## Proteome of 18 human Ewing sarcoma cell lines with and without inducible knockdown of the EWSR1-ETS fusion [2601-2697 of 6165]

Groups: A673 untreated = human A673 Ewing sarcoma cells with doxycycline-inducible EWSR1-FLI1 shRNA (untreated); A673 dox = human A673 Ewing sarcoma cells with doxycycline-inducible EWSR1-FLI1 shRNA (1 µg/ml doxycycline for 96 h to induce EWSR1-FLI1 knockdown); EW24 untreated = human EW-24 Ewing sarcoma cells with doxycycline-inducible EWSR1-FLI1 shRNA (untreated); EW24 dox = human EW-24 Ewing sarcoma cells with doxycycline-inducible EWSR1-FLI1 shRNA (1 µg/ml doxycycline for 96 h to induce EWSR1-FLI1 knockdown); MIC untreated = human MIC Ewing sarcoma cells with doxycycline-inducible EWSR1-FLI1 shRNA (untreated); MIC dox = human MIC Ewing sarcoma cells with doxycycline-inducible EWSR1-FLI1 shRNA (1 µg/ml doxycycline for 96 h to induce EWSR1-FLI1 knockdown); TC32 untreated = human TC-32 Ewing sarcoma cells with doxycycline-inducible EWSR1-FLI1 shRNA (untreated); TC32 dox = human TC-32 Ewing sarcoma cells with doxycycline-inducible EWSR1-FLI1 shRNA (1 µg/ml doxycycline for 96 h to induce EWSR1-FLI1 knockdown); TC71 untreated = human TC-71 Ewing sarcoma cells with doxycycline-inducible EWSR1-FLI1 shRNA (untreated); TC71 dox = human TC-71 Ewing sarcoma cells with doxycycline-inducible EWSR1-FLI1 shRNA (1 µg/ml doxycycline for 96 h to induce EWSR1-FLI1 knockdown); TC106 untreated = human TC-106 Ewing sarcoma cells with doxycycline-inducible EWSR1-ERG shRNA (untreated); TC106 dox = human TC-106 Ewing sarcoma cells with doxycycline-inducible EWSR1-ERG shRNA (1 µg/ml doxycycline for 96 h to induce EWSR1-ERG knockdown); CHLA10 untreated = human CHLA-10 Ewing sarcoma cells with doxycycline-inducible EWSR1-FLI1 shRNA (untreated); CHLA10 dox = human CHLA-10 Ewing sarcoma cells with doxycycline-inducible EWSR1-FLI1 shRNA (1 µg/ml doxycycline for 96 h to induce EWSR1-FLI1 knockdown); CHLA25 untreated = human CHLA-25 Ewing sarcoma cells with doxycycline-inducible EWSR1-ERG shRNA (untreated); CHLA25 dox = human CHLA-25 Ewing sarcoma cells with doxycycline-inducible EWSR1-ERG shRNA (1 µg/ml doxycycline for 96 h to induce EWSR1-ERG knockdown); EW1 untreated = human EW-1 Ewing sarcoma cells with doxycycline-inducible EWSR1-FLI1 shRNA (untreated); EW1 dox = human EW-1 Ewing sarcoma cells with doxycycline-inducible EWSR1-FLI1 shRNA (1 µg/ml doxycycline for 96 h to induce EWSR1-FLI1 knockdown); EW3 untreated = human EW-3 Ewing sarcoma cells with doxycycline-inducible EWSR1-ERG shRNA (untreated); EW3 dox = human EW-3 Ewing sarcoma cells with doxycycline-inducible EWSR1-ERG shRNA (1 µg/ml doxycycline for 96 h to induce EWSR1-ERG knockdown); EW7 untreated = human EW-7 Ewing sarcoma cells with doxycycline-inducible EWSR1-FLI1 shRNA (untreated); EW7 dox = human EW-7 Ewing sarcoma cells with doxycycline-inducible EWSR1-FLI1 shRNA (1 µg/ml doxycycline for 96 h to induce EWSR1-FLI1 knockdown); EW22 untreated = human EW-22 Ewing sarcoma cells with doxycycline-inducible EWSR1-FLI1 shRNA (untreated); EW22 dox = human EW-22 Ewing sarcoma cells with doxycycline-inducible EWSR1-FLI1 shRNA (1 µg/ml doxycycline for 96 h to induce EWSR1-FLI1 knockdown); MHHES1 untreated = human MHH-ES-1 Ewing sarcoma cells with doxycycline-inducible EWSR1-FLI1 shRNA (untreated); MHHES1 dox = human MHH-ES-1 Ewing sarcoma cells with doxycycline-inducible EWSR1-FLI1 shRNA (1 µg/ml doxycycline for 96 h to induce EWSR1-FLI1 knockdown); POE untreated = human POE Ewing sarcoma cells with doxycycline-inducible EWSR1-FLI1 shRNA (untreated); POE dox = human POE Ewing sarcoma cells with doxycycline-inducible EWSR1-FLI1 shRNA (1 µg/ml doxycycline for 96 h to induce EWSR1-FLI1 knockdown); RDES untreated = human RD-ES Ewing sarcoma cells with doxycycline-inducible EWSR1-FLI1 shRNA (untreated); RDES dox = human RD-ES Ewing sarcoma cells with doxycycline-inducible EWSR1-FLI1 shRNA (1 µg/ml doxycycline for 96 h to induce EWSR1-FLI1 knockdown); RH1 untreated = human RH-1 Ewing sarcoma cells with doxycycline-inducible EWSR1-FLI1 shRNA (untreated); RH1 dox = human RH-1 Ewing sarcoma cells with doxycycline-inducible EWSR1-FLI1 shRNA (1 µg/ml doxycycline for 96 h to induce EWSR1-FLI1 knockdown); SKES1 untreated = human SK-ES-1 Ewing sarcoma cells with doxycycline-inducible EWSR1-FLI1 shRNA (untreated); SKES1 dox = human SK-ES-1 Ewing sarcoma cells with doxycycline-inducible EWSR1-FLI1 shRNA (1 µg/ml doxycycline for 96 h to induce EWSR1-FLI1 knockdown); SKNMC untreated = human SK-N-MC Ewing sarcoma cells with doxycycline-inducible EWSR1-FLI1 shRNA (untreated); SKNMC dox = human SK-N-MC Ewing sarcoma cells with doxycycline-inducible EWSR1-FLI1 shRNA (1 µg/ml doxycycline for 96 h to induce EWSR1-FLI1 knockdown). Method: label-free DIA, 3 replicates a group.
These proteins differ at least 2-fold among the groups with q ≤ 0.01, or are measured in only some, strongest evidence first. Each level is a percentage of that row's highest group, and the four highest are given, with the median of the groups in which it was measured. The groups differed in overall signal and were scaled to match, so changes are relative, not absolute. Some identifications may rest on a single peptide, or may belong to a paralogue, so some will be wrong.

gene name	protein id	description	levels
CD82	P27701	CD82 antigen	MHHES1 dox (100), RDES dox (22), CHLA25 dox (20), TC106 dox (18), median of 10 (8)
WIZ	O95785	Protein Wiz	CHLA10 dox (100), POE dox (97), CHLA10 untreated (78), POE untreated (67), median of 36 (36)
DDX51	Q8N8A6	ATP-dependent RNA helicase DDX51	EW1 untreated (100), EW1 dox (99), SKES1 untreated (95), MHHES1 untreated (88), median of 34 (38)
RENBP	P51606	N-acylglucosamine 2-epimerase	CHLA25 dox (100), CHLA25 untreated (67), EW22 dox (37), EW1 dox (35), median of 30 (19)
LRCH1	Q9Y2L9	Leucine-rich repeat and calponin homology domain-containing protein 1	CHLA25 dox (100), CHLA25 untreated (76), EW7 dox (68), TC71 dox (60), median of 26 (28)
RHOB	P62745	Rho-related GTP-binding protein RhoB	TC71 untreated (100), CHLA25 untreated (100), EW24 untreated (97), EW22 untreated (83), median of 36 (39)
RAD51	Q06609	DNA repair protein RAD51 homolog 1	TC32 untreated (100), TC106 dox (89), TC106 untreated (88), TC32 dox (87), median of 24 (58)
CWC22	Q9HCG8	Pre-mRNA-splicing factor CWC22 homolog	CHLA10 dox (100), MIC untreated (87), MIC dox (87), TC71 untreated (76), median of 36 (46)
VPS26B	Q4G0F5	Vacuolar protein sorting-associated protein 26B	TC32 dox (100), MHHES1 dox (95), A673 dox (79), TC32 untreated (59), median of 34 (27)
NIT2	Q9NQR4	Omega-amidase NIT2	EW1 dox (100), EW1 untreated (89), SKES1 dox (73), TC106 dox (70), median of 36 (46)
EXOC8	Q8IYI6	Exocyst complex component 8	EW3 untreated (100), EW3 dox (99), EW24 dox (85), CHLA10 dox (85), median of 36 (41)
DDX52	Q9Y2R4	Probable ATP-dependent RNA helicase DDX52	TC106 untreated (100), TC106 dox (95), TC71 untreated (95), TC71 dox (92), median of 34 (52)
SYMPK	Q92797	Symplekin	TC106 dox (100), EW3 untreated (88), MIC untreated (83), EW3 dox (80), median of 36 (53)
UFSP2	Q9NUQ7	Ufm1-specific protease 2	EW7 dox (100), EW7 untreated (90), EW3 dox (71), EW3 untreated (66), median of 34 (40)
RER1	O15258	Protein RER1	MHHES1 dox (100), SKNMC untreated (92), SKNMC dox (90), MHHES1 untreated (74), median of 36 (41)
TRIM33	Q9UPN9	E3 ubiquitin-protein ligase TRIM33	SKES1 dox (100), SKES1 untreated (99), EW22 dox (98), EW22 untreated (97), median of 36 (54)
TMX2	Q9Y320	Thioredoxin-related transmembrane protein 2	TC106 dox (100), TC106 untreated (90), EW1 untreated (85), A673 untreated (83), median of 36 (38)
TTI1	O43156	TELO2-interacting protein 1 homolog	EW24 untreated (100), EW24 dox (99), EW1 untreated (72), MIC untreated (72), median of 36 (48)
TBCC	Q15814	Tubulin-specific chaperone C	CHLA25 untreated (100), CHLA25 dox (87), EW3 dox (82), EW3 untreated (72), median of 36 (39)
STXBP3	O00186	Syntaxin-binding protein 3	CHLA10 dox (100), CHLA10 untreated (84), EW22 dox (69), CHLA25 dox (61), median of 36 (31)
PTGES3	Q15185	Prostaglandin E synthase 3	TC106 dox (100), CHLA25 untreated (74), TC106 untreated (73), EW7 dox (67), median of 36 (37)
NCOA3	Q9Y6Q9	Nuclear receptor coactivator 3	EW3 dox (100), MHHES1 dox (90), MHHES1 untreated (84), CHLA10 dox (77), median of 28 (34)
GLIPR2	Q9H4G4	Golgi-associated plant pathogenesis-related protein 1	CHLA10 dox (100), MIC untreated (98), MIC dox (88), CHLA10 untreated (69), median of 18 (34)
LACTB2	Q53H82	Endoribonuclease LACTB2	SKES1 dox (100), SKES1 untreated (93), RH1 dox (89), RH1 untreated (81), median of 34 (32)
PAXIP1	Q6ZW49	PAX-interacting protein 1	CHLA10 dox (100), CHLA10 untreated (94), MHHES1 dox (85), EW1 dox (72), median of 18 (52)
AIP	O00170	AH receptor-interacting protein	A673 dox (100), A673 untreated (75), EW7 dox (70), CHLA25 dox (65), median of 36 (35)
LSM6	P62312	U6 snRNA-associated Sm-like protein LSm6	TC106 untreated (100), TC106 dox (90), EW7 dox (84), SKES1 dox (84), median of 36 (47)
AACS	Q86V21	Acetoacetyl-CoA synthetase	POE untreated (100), TC71 untreated (70), EW24 untreated (64), TC71 dox (59), median of 28 (23)
ETV6	P41212	Transcription factor ETV6	TC106 dox (100), TC106 untreated (65), CHLA25 untreated (49), CHLA25 dox (45), median of 26 (19)
YIPF3	Q9GZM5	Protein YIPF3	CHLA25 untreated (100), CHLA25 dox (86), POE untreated (55), A673 dox (53), median of 36 (32)
ADGRA3	Q8IWK6	Adhesion G protein-coupled receptor A3	EW1 untreated (100), EW1 dox (90), SKES1 untreated (51), SKES1 dox (48), median of 34 (19)
INPP5D	Q92835	Phosphatidylinositol 3,4,5-trisphosphate 5-phosphatase 1	A673 dox (100), TC71 untreated (80), EW24 untreated (79), EW24 dox (70), median of 34 (31)
HSPA13	P48723	Heat shock 70 kDa protein 13	A673 dox (100), CHLA10 dox (82), CHLA25 dox (75), CHLA25 untreated (74), median of 30 (44)
SSBP1	Q04837	Single-stranded DNA-binding protein, mitochondrial	CHLA10 untreated (100), CHLA10 dox (83), SKES1 dox (73), SKNMC dox (66), median of 36 (41)
LARP1	Q6PKG0	La-related protein 1	POE untreated (100), SKNMC untreated (96), TC106 untreated (87), POE dox (84), median of 36 (66)
GLMN	Q92990	Glomulin	SKES1 dox (100), SKES1 untreated (90), A673 dox (72), SKNMC dox (70), median of 36 (42)
TTL	Q8NG68	Tubulin--tyrosine ligase	RH1 dox (100), RH1 untreated (92), A673 untreated (88), A673 dox (80), median of 20 (48)
TOMM70	O94826	Mitochondrial import receptor subunit TOM70	EW1 dox (100), EW1 untreated (83), EW7 dox (68), TC71 untreated (67), median of 36 (47)
CKAP5	Q14008	Cytoskeleton-associated protein 5	A673 untreated (100), A673 dox (86), RDES untreated (78), RDES dox (69), median of 36 (40)
EXOSC10	Q01780	Exosome complex component 10	TC106 dox (100), TC71 untreated (70), EW1 untreated (66), EW1 dox (63), median of 36 (37)
EPN3	Q9H201	Epsin-3	MHHES1 untreated (100), EW7 untreated (74), TC71 untreated (68), CHLA10 untreated (58), median of 28 (24)
ABCF2	Q9UG63	ATP-binding cassette sub-family F member 2	TC71 untreated (100), SKNMC untreated (90), SKES1 untreated (87), RH1 untreated (87), median of 36 (56)
PIH1D1	Q9NWS0	PIH1 domain-containing protein 1	EW24 dox (100), SKES1 untreated (85), EW24 untreated (81), TC106 untreated (74), median of 36 (49)
PXMP2	Q9NR77	Peroxisomal membrane protein 2	TC71 dox (100), TC71 untreated (80), POE untreated (70), POE dox (64), median of 22 (23)
RPRD1B	Q9NQG5	Regulation of nuclear pre-mRNA domain-containing protein 1B	MIC untreated (100), MIC dox (92), EW7 untreated (83), EW24 untreated (80), median of 36 (47)
CHMP5	Q9NZZ3	Charged multivesicular body protein 5	MHHES1 dox (100), RDES dox (90), TC71 dox (84), CHLA10 untreated (83), median of 36 (63)
RPP38	P78345	Ribonuclease P protein subunit p38	EW3 dox (100), CHLA10 dox (96), CHLA10 untreated (94), EW3 untreated (85), median of 34 (57)
CDC40	O60508	Pre-mRNA-processing factor 17	MIC dox (100), MIC untreated (97), EW24 dox (90), EW24 untreated (79), median of 36 (58)
FAAP100	Q0VG06	Fanconi anemia core complex-associated protein 100	TC71 dox (100), TC71 untreated (39), SKES1 untreated (29), SKES1 dox (24), median of 14 (7)
ADD3	Q9UEY8	Gamma-adducin	A673 dox (100), A673 untreated (88), EW3 dox (65), RH1 dox (55), median of 34 (36)
ATP6V1A	P38606	V-type proton ATPase catalytic subunit A	EW7 dox (100), TC106 dox (92), TC106 untreated (79), EW7 untreated (60), median of 36 (34)
STARD9	Q9P2P6	StAR-related lipid transfer protein 9	CHLA25 untreated (100), TC106 dox (98), EW22 dox (91), CHLA25 dox (86), median of 36 (41)
GAPVD1	Q14C86	GTPase-activating protein and VPS9 domain-containing protein 1	POE untreated (100), SKES1 untreated (80), POE dox (79), RH1 untreated (69), median of 36 (36)
EIF4E2	O60573	Eukaryotic translation initiation factor 4E type 2	EW1 untreated (100), TC71 untreated (97), RH1 dox (97), POE untreated (93), median of 30 (68)
PRKAB1	Q9Y478	5'-AMP-activated protein kinase subunit beta-1	EW24 dox (100), RH1 dox (99), EW24 untreated (99), POE dox (90), median of 14 (34)
VANGL1	Q8TAA9	Vang-like protein 1	EW22 dox (100), EW22 untreated (91), EW24 untreated (68), EW24 dox (52), median of 18 (29)
GIPC1	O14908	PDZ domain-containing protein GIPC1	TC32 dox (100), TC32 untreated (97), RDES dox (90), RDES untreated (90), median of 36 (50)
PRKAR2A	P13861	cAMP-dependent protein kinase type II-alpha regulatory subunit	EW3 dox (100), EW22 dox (97), EW7 dox (93), EW3 untreated (82), median of 34 (50)
ABCD1	P33897	ATP-binding cassette sub-family D member 1	A673 untreated (100), CHLA10 untreated (97), TC71 dox (71), TC32 dox (11), median of 26 (2)
NACC1	Q96RE7	Nucleus accumbens-associated protein 1	RH1 dox (100), POE dox (98), POE untreated (92), RH1 untreated (87), median of 36 (40)
CIAO2A	Q9H5X1	Cytosolic iron-sulfur assembly component 2A	TC106 dox (100), POE untreated (90), TC106 untreated (87), SKNMC untreated (87), median of 30 (36)
RAD50	Q92878	DNA repair protein RAD50	SKNMC dox (100), SKNMC untreated (76), RH1 untreated (67), RH1 dox (63), median of 36 (40)
ARG1	P05089	Arginase-1	EW24 dox (100), EW24 untreated (71), A673 dox (27), A673 untreated (23), median of 10 (5)
PPP2CA	P67775	Serine/threonine-protein phosphatase 2A catalytic subunit alpha isoform	TC106 untreated (100), A673 untreated (95), TC106 dox (84), A673 dox (82), median of 32 (51)
NIFK	Q9BYG3	MKI67 FHA domain-interacting nucleolar phosphoprotein	RH1 untreated (100), RH1 dox (91), TC71 untreated (86), EW1 untreated (76), median of 36 (49)
CHRAC1	Q9NRG0	Chromatin accessibility complex protein 1	SKES1 untreated (100), TC106 untreated (88), TC106 dox (83), SKES1 dox (81), median of 36 (40)
GATD3	P0DPI2	Glutamine amidotransferase-like class 1 domain-containing protein 3, mitochondrial	EW7 dox (100), SKNMC dox (98), SKNMC untreated (88), CHLA10 dox (79), median of 36 (41)
CDC42BPA	Q5VT25	Serine/threonine-protein kinase MRCK alpha	TC32 dox (100), TC32 untreated (96), EW24 dox (89), POE untreated (84), median of 22 (60)
CMAS	Q8NFW8	N-acylneuraminate cytidylyltransferase	MIC untreated (100), RH1 untreated (79), EW7 untreated (78), RDES dox (78), median of 36 (36)
KIF11	P52732	Kinesin-like protein KIF11	POE untreated (100), RDES untreated (80), MIC dox (74), RH1 untreated (73), median of 36 (52)
HSDL2	Q6YN16	Hydroxysteroid dehydrogenase-like protein 2	EW1 dox (100), TC32 dox (90), SKNMC dox (87), EW7 dox (87), median of 36 (57)
FAF2	Q96CS3	FAS-associated factor 2	TC106 dox (100), TC106 untreated (98), RDES dox (67), MHHES1 dox (63), median of 36 (42)
CADM1	Q9BY67	Cell adhesion molecule 1	CHLA10 dox (100), EW3 untreated (84), CHLA25 untreated (69), EW3 dox (67), median of 14 (35)
PFDN4	Q9NQP4	Prefoldin subunit 4	MIC dox (100), MIC untreated (95), TC106 dox (91), RDES untreated (91), median of 36 (41)
NME7	Q9Y5B8	Nucleoside diphosphate kinase homolog 7	MHHES1 dox (100), CHLA10 dox (81), CHLA10 untreated (71), EW22 dox (68), median of 24 (53)
KIF3A	Q9Y496	Kinesin-like protein KIF3A	TC32 dox (100), RDES dox (83), MHHES1 dox (75), A673 dox (71), median of 24 (46)
PLOD2	O00469	Procollagen-lysine,2-oxoglutarate 5-dioxygenase 2	TC32 dox (100), TC32 untreated (76), TC71 untreated (45), TC71 dox (45), median of 18 (29)
YY1	P25490	Transcriptional repressor protein YY1	TC71 untreated (100), TC71 dox (87), MHHES1 untreated (82), MHHES1 dox (67), median of 36 (32)
APMAP	Q9HDC9	Adipocyte plasma membrane-associated protein	EW22 dox (100), EW22 untreated (97), A673 dox (82), EW1 dox (79), median of 36 (51)
MTPAP	Q9NVV4	Poly(A) RNA polymerase, mitochondrial	POE dox (100), EW7 untreated (89), RDES untreated (74), EW3 dox (72), median of 32 (15)
SLC19A1	P41440	Reduced folate transporter	RH1 untreated (100), SKNMC untreated (85), RH1 dox (67), EW1 untreated (66), median of 16 (42)
LDHAL6A	Q6ZMR3	L-lactate dehydrogenase A-like 6A	EW3 untreated (100), EW7 dox (97), TC106 untreated (93), CHLA25 untreated (91), median of 36 (44)
CDK12	Q9NYV4	Cyclin-dependent kinase 12	RH1 dox (100), TC71 untreated (94), EW24 untreated (90), RH1 untreated (83), median of 36 (60)
VAMP3	Q15836	Vesicle-associated membrane protein 3	SKNMC untreated (100), SKNMC dox (70), SKES1 untreated (69), EW24 untreated (68), median of 34 (39)
SOD1	P00441	Superoxide dismutase [Cu-Zn]	TC106 dox (100), CHLA25 dox (64), CHLA25 untreated (61), EW7 untreated (52), median of 36 (16)
LONP1	P36776	Lon protease homolog, mitochondrial	SKNMC untreated (100), CHLA10 dox (93), CHLA10 untreated (88), SKNMC dox (88), median of 36 (51)
RPUSD2	Q8IZ73	Pseudouridylate synthase RPUSD2	TC71 untreated (100), TC71 dox (74), POE untreated (70), POE dox (65), median of 26 (42)
SIRT5	Q9NXA8	NAD-dependent protein deacylase sirtuin-5, mitochondrial	EW22 dox (100), EW22 untreated (87), EW7 dox (80), SKNMC untreated (68), median of 26 (45)
TSNAX	Q99598	Translin-associated protein X	MHHES1 dox (100), MIC untreated (99), EW7 dox (96), MIC dox (96), median of 36 (64)
ZCCHC3	Q9NUD5	Zinc finger CCHC domain-containing protein 3	EW1 dox (100), EW1 untreated (98), TC71 untreated (73), EW22 untreated (72), median of 36 (35)
C11orf98	E9PRG8	Uncharacterized protein C11orf98	CHLA25 untreated (100), TC106 dox (86), TC106 untreated (68), EW3 untreated (58), median of 36 (36)
VAMP7	P51809	Vesicle-associated membrane protein 7	EW3 dox (100), SKES1 untreated (93), CHLA25 dox (93), SKES1 dox (93), median of 36 (40)
NDC80	O14777	Kinetochore protein NDC80 homolog	MIC untreated (100), MIC dox (94), A673 untreated (64), TC32 dox (56), median of 24 (25)
DHX38	Q92620	Pre-mRNA-splicing factor ATP-dependent RNA helicase PRP16	RDES dox (100), RDES untreated (94), SKNMC untreated (89), SKNMC dox (85), median of 36 (57)
STX3	Q13277	Syntaxin-3	RDES dox (100), RDES untreated (80), RH1 dox (71), RH1 untreated (66), median of 10 (6)
UCHL1	P09936	Ubiquitin carboxyl-terminal hydrolase isozyme L1	EW7 untreated (100), EW3 dox (96), EW7 dox (93), EW3 untreated (74), median of 36 (39)
TBCD	Q9BTW9	Tubulin-specific chaperone D	SKNMC dox (100), SKNMC untreated (97), TC106 dox (85), TC106 untreated (78), median of 36 (50)